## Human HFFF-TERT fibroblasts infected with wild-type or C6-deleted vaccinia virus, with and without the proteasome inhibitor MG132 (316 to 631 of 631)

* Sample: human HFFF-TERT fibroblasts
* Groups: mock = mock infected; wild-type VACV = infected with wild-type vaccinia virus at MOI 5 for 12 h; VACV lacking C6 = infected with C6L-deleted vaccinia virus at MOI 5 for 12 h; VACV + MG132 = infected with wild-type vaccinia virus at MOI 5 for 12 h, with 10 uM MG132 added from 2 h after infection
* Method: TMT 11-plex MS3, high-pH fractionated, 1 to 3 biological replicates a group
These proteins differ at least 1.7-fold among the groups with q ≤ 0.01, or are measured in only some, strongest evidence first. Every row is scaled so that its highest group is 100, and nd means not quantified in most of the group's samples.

gene,protein_id,name,organism,mock,wild-type VACV,VACV lacking C6,VACV + MG132
HDAC4,P56524,Histone deacetylase 4,Homo sapiens,97,44,95,100
OPG174,P26670,3 beta-hydroxysteroid dehydrogenase/Delta 5-->4-isomerase,Vaccinia virus,nd,58,55,100
MAFG,O15525,Transcription factor MafG,Homo sapiens,40,47,52,100
RHOB,P62745,Rho-related GTP-binding protein RhoB,Homo sapiens,76,42,49,100
IGFBP4,P22692,Insulin-like growth factor-binding protein 4,Homo sapiens,100,34,31,46
RASSF3,Q86WH2,Ras association domain-containing protein 3,Homo sapiens,81,42,55,100
RHOBTB3,O94955,Rho-related BTB domain-containing protein 3,Homo sapiens,77,44,40,100
GGNBP2,Q9H3C7,Gametogenetin-binding protein 2,Homo sapiens,47,49,50,100
KLHL21,Q9UJP4,Kelch-like protein 21,Homo sapiens,50,34,39,100
MXRA8,Q9BRK3,Matrix remodeling-associated protein 8,Homo sapiens,90,49,45,100
FER,P16591,Tyrosine-protein kinase Fer,Homo sapiens,99,43,50,100
MLF2,Q15773,Myeloid leukemia factor 2,Homo sapiens,65,43,45,100
SERF2,P84101,Small EDRK-rich factor 2,Homo sapiens,100,44,44,79
ELF2,Q15723,ETS-related transcription factor Elf-2,Homo sapiens,86,47,45,100
VGLL4,Q14135,Transcription cofactor vestigial-like protein 4,Homo sapiens,46,50,47,100
HOXA13,P31271,Homeobox protein Hox-A13,Homo sapiens,84,50,47,100
OPG087,P68456,Late transcription elongation factor OPG087,Vaccinia virus,nd,89,100,55
MACIR,Q96GV9,Macrophage immunometabolism regulator,Homo sapiens,66,42,45,100
TERT,O14746,Telomerase reverse transcriptase,Homo sapiens,69,45,41,100
TIPIN,Q9BVW5,TIMELESS-interacting protein,Homo sapiens,54,44,50,100
CLIP4,Q8N3C7,CAP-Gly domain-containing linker protein 4,Homo sapiens,60,43,45,100
ETV3,P41162,ETS translocation variant 3,Homo sapiens,44,46,45,100
SREBF2,Q12772,Sterol regulatory element-binding protein 2,Homo sapiens,66,43,43,100
MEIS1,O00470,Homeobox protein Meis1,Homo sapiens,46,48,50,100
PNMA1,Q8ND90,Paraneoplastic antigen Ma1,Homo sapiens,48,37,39,100
OPG094,P07611,Entry-fusion complex protein OPG094,Vaccinia virus,nd,69,100,51
UBE2S,Q16763,Ubiquitin-conjugating enzyme E2 S,Homo sapiens,59,43,46,100
MTF2,Q9Y483,Metal-response element-binding transcription factor 2,Homo sapiens,38,83,100,66
FLT1,P17948,Vascular endothelial growth factor receptor 1,Homo sapiens,100,46,41,67
GPSM2,P81274,G-protein-signaling modulator 2,Homo sapiens,87,45,50,100
ABHD2,P08910,Monoacylglycerol lipase ABHD2,Homo sapiens,64,44,46,100
LONP2,Q86WA8,"Lon protease homolog 2, peroxisomal",Homo sapiens,100,47,45,91
CEBPB,P17676,CCAAT/enhancer-binding protein beta,Homo sapiens,49,49,53,100
PRRX2,Q99811,Paired mesoderm homeobox protein 2,Homo sapiens,75,51,49,100
SLIT3,O75094,Slit homolog 3 protein,Homo sapiens,100,46,43,76
HMGXB3,Q12766,HMG domain-containing protein 3,Homo sapiens,50,40,48,100
OPG145,P16712,Transcript termination protein OPG145,Vaccinia virus,nd,93,100,57
EPHA2,P29317,Ephrin type-A receptor 2,Homo sapiens,95,47,47,100
JAK1,P23458,Tyrosine-protein kinase JAK1,Homo sapiens,63,47,47,100
TUFT1,Q9NNX1,Tuftelin,Homo sapiens,74,45,47,100
KIF20A,O95235,Kinesin-like protein KIF20A,Homo sapiens,62,48,59,100
KDM4A,O75164,Lysine-specific demethylase 4A,Homo sapiens,64,42,50,100
GAS1,P54826,Growth arrest-specific protein 1,Homo sapiens,100,47,44,50
TCF4,P15884,Transcription factor 4,Homo sapiens,76,44,43,100
PLIN2,Q99541,Perilipin-2,Homo sapiens,46,62,64,100
TMEM248,Q9NWD8,Transmembrane protein 248,Homo sapiens,55,40,37,100
SERPINE1,P05121,Plasminogen activator inhibitor 1,Homo sapiens,94,56,50,100
ZKSCAN1,P17029,Zinc finger protein with KRAB and SCAN domains 1,Homo sapiens,69,45,42,100
OPG204,P25213,Soluble interferon alpha/beta receptor OPG204,Vaccinia virus,nd,56,63,100
JUNB,P17275,Transcription factor JunB,Homo sapiens,48,59,59,100
PDGFRA,P16234,Platelet-derived growth factor receptor alpha,Homo sapiens,61,44,44,100
ZMAT3,Q9HA38,Zinc finger matrin-type protein 3,Homo sapiens,77,52,47,100
ATP8B1,O43520,Phospholipid-transporting ATPase IC,Homo sapiens,54,44,48,100
MIS18BP1,Q6P0N0,Mis18-binding protein 1,Homo sapiens,53,46,47,100
NCOA2,Q15596,Nuclear receptor coactivator 2,Homo sapiens,70,47,66,100
AFF4,Q9UHB7,AF4/FMR2 family member 4,Homo sapiens,52,63,49,100
STMN3,Q9NZ72,Stathmin-3,Homo sapiens,54,39,40,100
GEM,P55040,GTP-binding protein GEM,Homo sapiens,40,60,73,100
OPG164,P68619,Protein OPG164,Vaccinia virus,nd,80,100,55
IFITM3,Q01628,Interferon-induced transmembrane protein 3,Homo sapiens,59,34,40,100
EP300,Q09472,Histone acetyltransferase p300,Homo sapiens,84,52,51,100
PPP1R8,Q12972,Nuclear inhibitor of protein phosphatase 1,Homo sapiens,99,54,51,100
RASA2,Q15283,Ras GTPase-activating protein 2,Homo sapiens,100,49,49,99
JMJD1C,Q15652,Probable JmjC domain-containing histone demethylation protein 2C,Homo sapiens,48,59,56,100
ALPK2,Q86TB3,Alpha-protein kinase 2,Homo sapiens,79,51,50,100
SDC3,O75056,Syndecan-3,Homo sapiens,100,40,39,60
NCKAP5L,Q9HCH0,Nck-associated protein 5-like,Homo sapiens,92,50,61,100
STC1,P52823,Stanniocalcin-1,Homo sapiens,42,47,51,100
JAG1,P78504,Protein jagged-1,Homo sapiens,100,57,50,92
SMTN,P53814,Smoothelin,Homo sapiens,77,51,55,100
SYT11,Q9BT88,Synaptotagmin-11,Homo sapiens,56,34,36,100
CEBPD,P49716,CCAAT/enhancer-binding protein delta,Homo sapiens,64,45,57,100
TCF3,P15923,Transcription factor E2-alpha,Homo sapiens,70,46,48,100
CEBPG,P53567,CCAAT/enhancer-binding protein gamma,Homo sapiens,64,49,55,100
ZBTB11,O95625,Zinc finger and BTB domain-containing protein 11,Homo sapiens,54,52,50,100
RIN2,Q8WYP3,Ras and Rab interactor 2,Homo sapiens,60,52,51,100
ADAMTS1,Q9UHI8,A disintegrin and metalloproteinase with thrombospondin motifs 1,Homo sapiens,71,50,48,100
BNIP3L,O60238,BCL2/adenovirus E1B 19 kDa protein-interacting protein 3-like,Homo sapiens,52,44,40,100
BRIP1,Q9BX63,Fanconi anemia group J protein,Homo sapiens,75,45,49,100
PEG10,Q86TG7,Retrotransposon-derived protein PEG10,Homo sapiens,100,51,47,99
SOX6,P35712,Transcription factor SOX-6,Homo sapiens,88,46,74,100
CDH11,P55287,Cadherin-11,Homo sapiens,100,53,49,75
CEMIP,Q8WUJ3,Cell migration-inducing and hyaluronan-binding protein,Homo sapiens,50,50,47,100
FOXC1,Q12948,Forkhead box protein C1,Homo sapiens,92,55,51,100
SLC38A2,Q96QD8,Sodium-coupled neutral amino acid symporter 2,Homo sapiens,71,43,49,100
DUSP14,O95147,Dual specificity protein phosphatase 14,Homo sapiens,65,51,49,100
LIG3,P49916,DNA ligase 3,Homo sapiens,50,61,59,100
CKS1B,P61024,Cyclin-dependent kinases regulatory subunit 1,Homo sapiens,100,53,48,90
CCN2,P29279,CCN family member 2,Homo sapiens,80,53,51,100
LMO4,P61968,LIM domain transcription factor LMO4,Homo sapiens,65,51,50,100
TCF7L1,Q9HCS4,Transcription factor 7-like 1,Homo sapiens,100,41,36,83
DNAJB6,O75190,DnaJ homolog subfamily B member 6,Homo sapiens,58,51,50,100
ZNF106,Q9H2Y7,Zinc finger protein 106,Homo sapiens,62,49,53,100
RNF181,Q9P0P0,E3 ubiquitin-protein ligase RNF181,Homo sapiens,84,50,52,100
NID2,Q14112,Nidogen-2,Homo sapiens,100,58,49,69
ZC3HAV1,Q7Z2W4,Zinc finger CCCH-type antiviral protein 1,Homo sapiens,96,54,56,100
ANGPTL4,Q9BY76,Angiopoietin-related protein 4,Homo sapiens,32,54,50,100
MED10,Q9BTT4,Mediator of RNA polymerase II transcription subunit 10,Homo sapiens,51,52,49,100
BUD23,O43709,18S rRNA (guanine-N(7))-methyltransferase,Homo sapiens,65,55,52,100
ZBTB1,Q9Y2K1,Zinc finger and BTB domain-containing protein 1,Homo sapiens,45,49,50,100
ZNF516,Q92618,Zinc finger protein 516,Homo sapiens,55,51,52,100
HMG20B,Q9P0W2,SWI/SNF-related matrix-associated actin-dependent regulator of chromatin subfamily E member 1-related,Homo sapiens,71,48,56,100
KIF26B,Q2KJY2,Kinesin-like protein KIF26B,Homo sapiens,62,51,52,100
KCTD13,Q8WZ19,BTB/POZ domain-containing adapter for CUL3-mediated RhoA degradation protein 1,Homo sapiens,61,50,49,100
PCGF5,Q86SE9,Polycomb group RING finger protein 5,Homo sapiens,41,56,100,67
PTPRK,Q15262,Receptor-type tyrosine-protein phosphatase kappa,Homo sapiens,100,54,52,81
CDC42EP3,Q9UKI2,Cdc42 effector protein 3,Homo sapiens,100,51,54,74
KCTD10,Q9H3F6,BTB/POZ domain-containing adapter for CUL3-mediated RhoA degradation protein 3,Homo sapiens,64,51,46,100
PLD3,Q8IV08,5'-3' exonuclease PLD3,Homo sapiens,91,60,54,100
CREBBP,Q92793,CREB-binding protein,Homo sapiens,86,56,54,100
NRP2,O60462,Neuropilin-2,Homo sapiens,84,56,54,100
ZBTB38,Q8NAP3,Zinc finger and BTB domain-containing protein 38,Homo sapiens,64,56,54,100
ATOX1,O00244,Copper transport protein ATOX1,Homo sapiens,100,83,88,50
GATAD1,Q8WUU5,GATA zinc finger domain-containing protein 1,Homo sapiens,59,52,50,100
PHF11,Q9UIL8,PHD finger protein 11,Homo sapiens,57,48,51,100
CD248,Q9HCU0,Endosialin,Homo sapiens,100,44,44,43
GRIK2,Q13002,"Glutamate receptor ionotropic, kainate 2",Homo sapiens,61,49,49,100
STK17A,Q9UEE5,Serine/threonine-protein kinase 17A,Homo sapiens,65,54,55,100
DDA1,Q9BW61,DET1- and DDB1-associated protein 1,Homo sapiens,75,50,57,100
GAS6,Q14393,Growth arrest-specific protein 6,Homo sapiens,100,57,54,93
TCEAL4,Q96EI5,Transcription elongation factor A protein-like 4,Homo sapiens,83,55,55,100
FRMD4A,Q9P2Q2,FERM domain-containing protein 4A,Homo sapiens,94,57,55,100
PCDHGC3,Q9UN70,Protocadherin gamma-C3,Homo sapiens,93,48,47,100
SPOP,O43791,Speckle-type POZ protein,Homo sapiens,62,39,48,100
CHD6,Q8TD26,Chromodomain-helicase-DNA-binding protein 6,Homo sapiens,67,57,54,100
MMP14,P50281,Matrix metalloproteinase-14,Homo sapiens,76,56,51,100
LRIF1,Q5T3J3,Ligand-dependent nuclear receptor-interacting factor 1,Homo sapiens,62,49,49,100
PAIP2,Q9BPZ3,Polyadenylate-binding protein-interacting protein 2,Homo sapiens,100,51,52,84
MBIP,Q9NS73,MAP3K12-binding inhibitory protein 1,Homo sapiens,51,52,57,100
TDG,Q13569,G/T mismatch-specific thymine DNA glycosylase,Homo sapiens,58,52,49,100
SPTB,P11277,"Spectrin beta chain, erythrocytic",Homo sapiens,42,86,100,55
LRBA,P50851,Lipopolysaccharide-responsive and beige-like anchor protein,Homo sapiens,50,83,100,75
LAMA4,Q16363,Laminin subunit alpha-4,Homo sapiens,100,62,53,86
L1CAM,P32004,Neural cell adhesion molecule L1,Homo sapiens,100,60,56,97
KDM5C,P41229,Lysine-specific demethylase 5C,Homo sapiens,59,55,60,100
KDM3A,Q9Y4C1,Lysine-specific demethylase 3A,Homo sapiens,53,53,62,100
POLK,Q9UBT6,DNA polymerase kappa,Homo sapiens,57,36,50,100
COL5A1,P20908,Collagen alpha-1(V) chain,Homo sapiens,100,62,50,61
ADAM9,Q13443,Disintegrin and metalloproteinase domain-containing protein 9,Homo sapiens,83,56,55,100
PLEKHG3,A1L390,Pleckstrin homology domain-containing family G member 3,Homo sapiens,79,45,51,100
LDLR,P01130,Low-density lipoprotein receptor,Homo sapiens,100,62,55,93
MSANTD4,Q8NCY6,Myb/SANT-like DNA-binding domain-containing protein 4,Homo sapiens,51,49,55,100
COL6A1,P12109,Collagen alpha-1(VI) chain,Homo sapiens,100,59,51,65
LAMA1,P25391,Laminin subunit alpha-1,Homo sapiens,100,48,48,90
THAP4,Q8WY91,Peroxynitrite isomerase THAP4,Homo sapiens,63,39,50,100
SQSTM1,Q13501,Sequestosome-1,Homo sapiens,98,57,50,100
EPHA4,P54764,Ephrin type-A receptor 4,Homo sapiens,100,46,51,85
HLTF,Q14527,Helicase-like transcription factor,Homo sapiens,75,55,67,100
TCF12,Q99081,Transcription factor 12,Homo sapiens,73,53,49,100
CD81,P60033,CD81 antigen,Homo sapiens,100,50,54,79
SNPH,O15079,Syntaphilin,Homo sapiens,92,47,51,100
MAML1,Q92585,Mastermind-like protein 1,Homo sapiens,73,54,54,100
BIRC5,O15392,Baculoviral IAP repeat-containing protein 5,Homo sapiens,56,55,58,100
BDP1,A6H8Y1,Transcription factor TFIIIB component B'' homolog,Homo sapiens,42,47,50,100
ADAM12,O43184,Disintegrin and metalloproteinase domain-containing protein 12,Homo sapiens,80,55,52,100
NR3C1,P04150,Glucocorticoid receptor,Homo sapiens,99,55,60,100
ECM1,Q16610,Extracellular matrix protein 1,Homo sapiens,100,50,43,58
IL17RA,Q96F46,Interleukin-17 receptor A,Homo sapiens,53,55,61,100
CDK4,P11802,Cyclin-dependent kinase 4,Homo sapiens,94,54,56,100
HLA-E,P13747,"HLA class I histocompatibility antigen, alpha chain E",Homo sapiens,71,52,54,100
OS9,Q13438,Protein OS-9,Homo sapiens,65,57,56,100
ACAN,P16112,Aggrecan core protein,Homo sapiens,100,60,52,67
GZF1,Q9H116,GDNF-inducible zinc finger protein 1,Homo sapiens,66,56,53,100
SKAP2,O75563,Src kinase-associated phosphoprotein 2,Homo sapiens,56,50,54,100
CHPF,Q8IZ52,Chondroitin sulfate synthase 2,Homo sapiens,63,51,50,100
CD320,Q9NPF0,CD320 antigen,Homo sapiens,95,51,50,100
TENT4B,Q8NDF8,Terminal nucleotidyltransferase 4B,Homo sapiens,66,54,59,100
CWC25,Q9NXE8,Pre-mRNA-splicing factor CWC25 homolog,Homo sapiens,63,55,56,100
DLC1,Q96QB1,Rho GTPase-activating protein 7,Homo sapiens,69,56,56,100
ZNF217,O75362,Zinc finger protein 217,Homo sapiens,60,48,59,100
REV3L,O60673,DNA polymerase zeta catalytic subunit,Homo sapiens,70,52,53,100
NR2F2,P24468,COUP transcription factor 2,Homo sapiens,82,55,57,100
DCAF13,Q9NV06,DDB1- and CUL4-associated factor 13,Homo sapiens,71,58,57,100
GPRC5A,Q8NFJ5,Retinoic acid-induced protein 3,Homo sapiens,80,53,59,100
AGRN,O00468,Agrin,Homo sapiens,100,55,53,68
NLGN1,Q8N2Q7,Neuroligin-1,Homo sapiens,100,53,49,57
MSX2,P35548,Homeobox protein MSX-2,Homo sapiens,71,55,54,100
GLO1,Q04760,Lactoylglutathione lyase,Homo sapiens,100,87,85,55
PTPMT1,Q8WUK0,Phosphatidylglycerophosphatase and protein-tyrosine phosphatase 1,Homo sapiens,53,56,64,100
MAML2,Q8IZL2,Mastermind-like protein 2,Homo sapiens,87,55,55,100
SPTY2D1,Q68D10,Protein SPT2 homolog,Homo sapiens,57,55,58,100
TOPORS,Q9NS56,E3 ubiquitin-protein ligase Topors,Homo sapiens,57,53,57,100
CCDC102B,Q68D86,Coiled-coil domain-containing protein 102B,Homo sapiens,76,56,54,100
TMEM30A,Q9NV96,Cell cycle control protein 50A,Homo sapiens,67,53,54,100
TGFBR1,P36897,TGF-beta receptor type-1,Homo sapiens,77,58,56,100
KIRREL1,Q96J84,Kin of IRRE-like protein 1,Homo sapiens,73,55,56,100
RGPD5,Q99666,RANBP2-like and GRIP domain-containing protein 5/6,Homo sapiens,56,64,62,100
BNC2,Q6ZN30,Zinc finger protein basonuclin-2,Homo sapiens,74,57,55,100
CSTB,P04080,Cystatin-B,Homo sapiens,100,84,82,55
EFNB2,P52799,Ephrin-B2,Homo sapiens,100,55,54,70
GRN,P28799,Progranulin,Homo sapiens,91,61,58,100
TAF7,Q15545,Transcription initiation factor TFIID subunit 7,Homo sapiens,69,55,61,100
RPS6KC1,Q96S38,Ribosomal protein S6 kinase delta-1,Homo sapiens,97,60,57,100
FOSL1,P15407,Fos-related antigen 1,Homo sapiens,52,91,100,86
CFAP97,Q9P2B7,Cilia- and flagella-associated protein 97,Homo sapiens,73,59,49,100
FABP3,P05413,"Fatty acid-binding protein, heart",Homo sapiens,100,74,67,50
KIAA0586,Q9BVV6,Protein TALPID3,Homo sapiens,85,50,58,100
FBLN1,P23142,Fibulin-1,Homo sapiens,100,45,42,45
CPAP,Q9HC77,Centrosomal P4.1-associated protein,Homo sapiens,60,53,55,100
FBXO28,Q9NVF7,F-box only protein 28,Homo sapiens,55,64,66,100
ASXL2,Q76L83,Putative Polycomb group protein ASXL2,Homo sapiens,67,57,58,100
KLF4,O43474,Krueppel-like factor 4,Homo sapiens,60,53,54,100
PKLR,P30613,Pyruvate kinase PKLR,Homo sapiens,100,84,92,56
TNFRSF12A,Q9NP84,Tumor necrosis factor receptor superfamily member 12A,Homo sapiens,54,49,52,100
SDE2,Q6IQ49,Splicing regulator SDE2,Homo sapiens,50,54,50,100
ENOPH1,Q9UHY7,Enolase-phosphatase E1,Homo sapiens,100,97,95,57
UBE2N,P61088,Ubiquitin-conjugating enzyme E2 N,Homo sapiens,100,91,89,57
MLLT1,Q03111,Protein ENL,Homo sapiens,74,64,57,100
LRP10,Q7Z4F1,Low-density lipoprotein receptor-related protein 10,Homo sapiens,57,47,57,100
MED25,Q71SY5,Mediator of RNA polymerase II transcription subunit 25,Homo sapiens,72,61,57,100
TTC31,Q49AM3,Tetratricopeptide repeat protein 31,Homo sapiens,83,57,55,100
MLLT11,Q13015,Protein AF1q,Homo sapiens,100,53,50,83
CLEC3B,P05452,Tetranectin,Homo sapiens,51,72,81,100
VASN,Q6EMK4,Vasorin,Homo sapiens,100,60,51,64
PXDC1,Q5TGL8,PX domain-containing protein 1,Homo sapiens,84,57,58,100
STMN2,Q93045,Stathmin-2,Homo sapiens,98,88,100,52
FGFR1OP2,Q9NVK5,FGFR1 oncogene partner 2,Homo sapiens,53,66,66,100
RRAD,P55042,GTP-binding protein RAD,Homo sapiens,55,58,65,100
ADAMTS4,O75173,A disintegrin and metalloproteinase with thrombospondin motifs 4,Homo sapiens,56,70,70,100
TRO,Q12816,Trophinin,Homo sapiens,82,62,57,100
MGRN1,O60291,E3 ubiquitin-protein ligase MGRN1,Homo sapiens,86,56,54,100
MAMLD1,Q13495,Mastermind-like domain-containing protein 1,Homo sapiens,100,59,55,92
OCIAD2,Q56VL3,OCIA domain-containing protein 2,Homo sapiens,51,66,100,65
COA5,Q86WW8,Cytochrome c oxidase assembly factor 5,Homo sapiens,100,66,55,100
GSTM5,P46439,Glutathione S-transferase Mu 5,Homo sapiens,100,90,86,57
UNC5B,Q8IZJ1,Netrin receptor UNC5B,Homo sapiens,84,64,56,100
UBE2C,O00762,Ubiquitin-conjugating enzyme E2 C,Homo sapiens,100,56,62,95
COP1,Q8NHY2,E3 ubiquitin-protein ligase COP1,Homo sapiens,66,55,55,100
CYTH2,Q99418,Cytohesin-2,Homo sapiens,76,53,59,100
SIPA1L2,Q9P2F8,Signal-induced proliferation-associated 1-like protein 2,Homo sapiens,100,67,55,94
FNIP1,Q8TF40,Folliculin-interacting protein 1,Homo sapiens,55,63,63,100
PEBP1,P30086,Phosphatidylethanolamine-binding protein 1,Homo sapiens,100,86,87,54
RBBP9,O75884,Serine hydrolase RBBP9,Homo sapiens,100,92,88,55
SH3BGRL,O75368,Adapter SH3BGRL,Homo sapiens,100,85,81,57
RASSF1,Q9NS23,Ras association domain-containing protein 1,Homo sapiens,55,64,65,100
HMGCS1,Q01581,"Hydroxymethylglutaryl-CoA synthase, cytoplasmic",Homo sapiens,100,69,56,74
RLIM,Q9NVW2,E3 ubiquitin-protein ligase RLIM,Homo sapiens,45,40,43,100
ACAT2,Q9BWD1,"Acetyl-CoA acetyltransferase, cytosolic",Homo sapiens,100,81,82,57
CHCHD5,Q9BSY4,Coiled-coil-helix-coiled-coil-helix domain-containing protein 5,Homo sapiens,96,67,55,100
TSPAN4,O14817,Tetraspanin-4,Homo sapiens,81,47,55,100
TGFBR2,P37173,TGF-beta receptor type-2,Homo sapiens,68,51,55,100
SLIT2,O94813,Slit homolog 2 protein,Homo sapiens,100,50,51,69
KDM4B,O94953,Lysine-specific demethylase 4B,Homo sapiens,57,56,63,100
UBL3,O95164,Ubiquitin-like protein 3,Homo sapiens,57,49,53,100
MED27,Q6P2C8,Mediator of RNA polymerase II transcription subunit 27,Homo sapiens,63,51,58,100
GNB5,O14775,Guanine nucleotide-binding protein subunit beta-5,Homo sapiens,67,56,58,100
FOSL2,P15408,Fos-related antigen 2,Homo sapiens,54,84,89,100
BMPR2,Q13873,Bone morphogenetic protein receptor type-2,Homo sapiens,71,58,53,100
CEP350,Q5VT06,Centrosome-associated protein 350,Homo sapiens,87,65,53,100
COTL1,Q14019,Coactosin-like protein,Homo sapiens,100,82,79,57
VGLL3,A8MV65,Transcription cofactor vestigial-like protein 3,Homo sapiens,81,60,57,100
EFEMP1,Q12805,EGF-containing fibulin-like extracellular matrix protein 1,Homo sapiens,98,53,58,100
KANSL1,Q7Z3B3,KAT8 regulatory NSL complex subunit 1,Homo sapiens,67,57,61,100
KEAP1,Q14145,Kelch-like ECH-associated protein 1,Homo sapiens,69,57,59,100
PTPRS,Q13332,Receptor-type tyrosine-protein phosphatase S,Homo sapiens,98,64,57,100
SPRY4,Q9C004,Protein sprouty homolog 4,Homo sapiens,56,72,69,100
NTN4,Q9HB63,Netrin-4,Homo sapiens,74,58,57,100
LMTK2,Q8IWU2,Serine/threonine-protein kinase LMTK2,Homo sapiens,53,54,59,100
ZDBF2,Q9HCK1,DBF4-type zinc finger-containing protein 2,Homo sapiens,59,57,60,100
DCN,P07585,Decorin,Homo sapiens,100,43,47,83
DOT1L,Q8TEK3,"Histone-lysine N-methyltransferase, H3 lysine-79 specific",Homo sapiens,74,56,66,100
SDC2,P34741,Syndecan-2,Homo sapiens,100,56,54,72
PHLDA1,Q8WV24,Pleckstrin homology-like domain family A member 1,Homo sapiens,55,72,64,100
GPC6,Q9Y625,Glypican-6,Homo sapiens,100,60,57,65
CCNA2,P20248,Cyclin-A2,Homo sapiens,58,90,100,72
CDK2,P24941,Cyclin-dependent kinase 2,Homo sapiens,56,92,100,56
ANGPT1,Q15389,Angiopoietin-1,Homo sapiens,85,58,55,100
PEA15,Q15121,Astrocytic phosphoprotein PEA-15,Homo sapiens,100,77,73,51
SVEP1,Q4LDE5,"Sushi, von Willebrand factor type A, EGF and pentraxin domain-containing protein 1",Homo sapiens,87,52,54,100
PXDN,Q92626,Peroxidasin homolog,Homo sapiens,100,67,57,77
ICE1,Q9Y2F5,Little elongation complex subunit 1,Homo sapiens,64,56,58,100
SLC6A6,P31641,Sodium- and chloride-dependent taurine transporter,Homo sapiens,73,55,57,100
SLC20A1,Q8WUM9,Sodium-dependent phosphate transporter 1,Homo sapiens,61,51,58,100
SDC1,P18827,Syndecan-1,Homo sapiens,100,55,56,60
SENP8,Q96LD8,Sentrin-specific protease 8,Homo sapiens,100,94,88,56
NDFIP2,Q9NV92,NEDD4 family-interacting protein 2,Homo sapiens,58,46,58,100
LRRC17,Q8N6Y2,Leucine-rich repeat-containing protein 17,Homo sapiens,100,54,47,66
ATG101,Q9BSB4,Autophagy-related protein 101,Homo sapiens,63,55,64,100
COL4A2,P08572,Collagen alpha-2(IV) chain,Homo sapiens,100,54,55,73
C2CD3,Q4AC94,C2 domain-containing protein 3,Homo sapiens,82,61,57,100
ZFPM2,Q8WW38,Zinc finger protein ZFPM2,Homo sapiens,71,55,61,100
ERRFI1,Q9UJM3,ERBB receptor feedback inhibitor 1,Homo sapiens,54,58,67,100
CDC20,Q12834,Cell division cycle protein 20 homolog,Homo sapiens,56,55,61,100
ZC3H3,Q8IXZ2,Zinc finger CCCH domain-containing protein 3,Homo sapiens,75,55,71,100
CP,P00450,Ceruloplasmin,Homo sapiens,56,70,87,100
KLHDC2,Q9Y2U9,Kelch domain-containing protein 2,Homo sapiens,66,56,57,100
SLC2A3,P11169,"Solute carrier family 2, facilitated glucose transporter member 3",Homo sapiens,57,65,66,100
DACT3,Q96B18,Dapper homolog 3,Homo sapiens,69,52,59,100
JAK2,O60674,Tyrosine-protein kinase JAK2,Homo sapiens,91,58,58,100
OPG086,P68458,Entry-fusion complex protein OPG086,Vaccinia virus,nd,59,100,50
ETNK1,Q9HBU6,Ethanolamine kinase 1,Homo sapiens,70,56,57,100
CDC25B,P30305,M-phase inducer phosphatase 2,Homo sapiens,78,49,61,100
PLPP3,O14495,Phospholipid phosphatase 3,Homo sapiens,88,47,62,100
NEDD9,Q14511,Enhancer of filamentation 1,Homo sapiens,56,74,80,100
ALDH3B1,P43353,Aldehyde dehydrogenase family 3 member B1,Homo sapiens,90,57,65,100
SGO2,Q562F6,Shugoshin 2,Homo sapiens,52,63,62,100
KLF12,Q9Y4X4,Krueppel-like factor 12,Homo sapiens,74,59,58,100
ROR1,Q01973,Inactive tyrosine-protein kinase transmembrane receptor ROR1,Homo sapiens,95,65,58,100
EEIG1,Q5T9C2,Early estrogen-induced gene 1 protein,Homo sapiens,100,80,70,57
JADE1,Q6IE81,Protein Jade-1,Homo sapiens,72,44,68,100
PTPA,Q15257,Serine/threonine-protein phosphatase 2A activator,Homo sapiens,96,100,86,58
OXTR,P30559,Oxytocin receptor,Homo sapiens,55,48,52,100
SOX12,O15370,Transcription factor SOX-12,Homo sapiens,90,64,55,100
GPR108,Q9NPR9,Protein GPR108,Homo sapiens,56,79,80,100
KIF23,Q02241,Kinesin-like protein KIF23,Homo sapiens,77,50,86,100
CILK1,Q9UPZ9,Serine/threonine-protein kinase ICK,Homo sapiens,57,52,72,100
TNFRSF11B,O00300,Tumor necrosis factor receptor superfamily member 11B,Homo sapiens,100,57,57,82
LRRC15,Q8TF66,Leucine-rich repeat-containing protein 15,Homo sapiens,100,61,54,77
SLC29A1,Q99808,Equilibrative nucleoside transporter 1,Homo sapiens,79,54,74,100
PTN,P21246,Pleiotrophin,Homo sapiens,100,81,57,75
ZBTB4,Q9P1Z0,Zinc finger and BTB domain-containing protein 4,Homo sapiens,70,57,58,100
HABP2,Q14520,Factor VII-activating protease,Homo sapiens,54,85,82,100
SH3BP5,O60239,SH3 domain-binding protein 5,Homo sapiens,69,56,73,100
FAM234A,Q9H0X4,Protein FAM234A,Homo sapiens,93,61,55,100
CIR1,Q86X95,Corepressor interacting with RBPJ 1,Homo sapiens,57,64,71,100
PER1,O15534,Period circadian protein homolog 1,Homo sapiens,51,49,79,100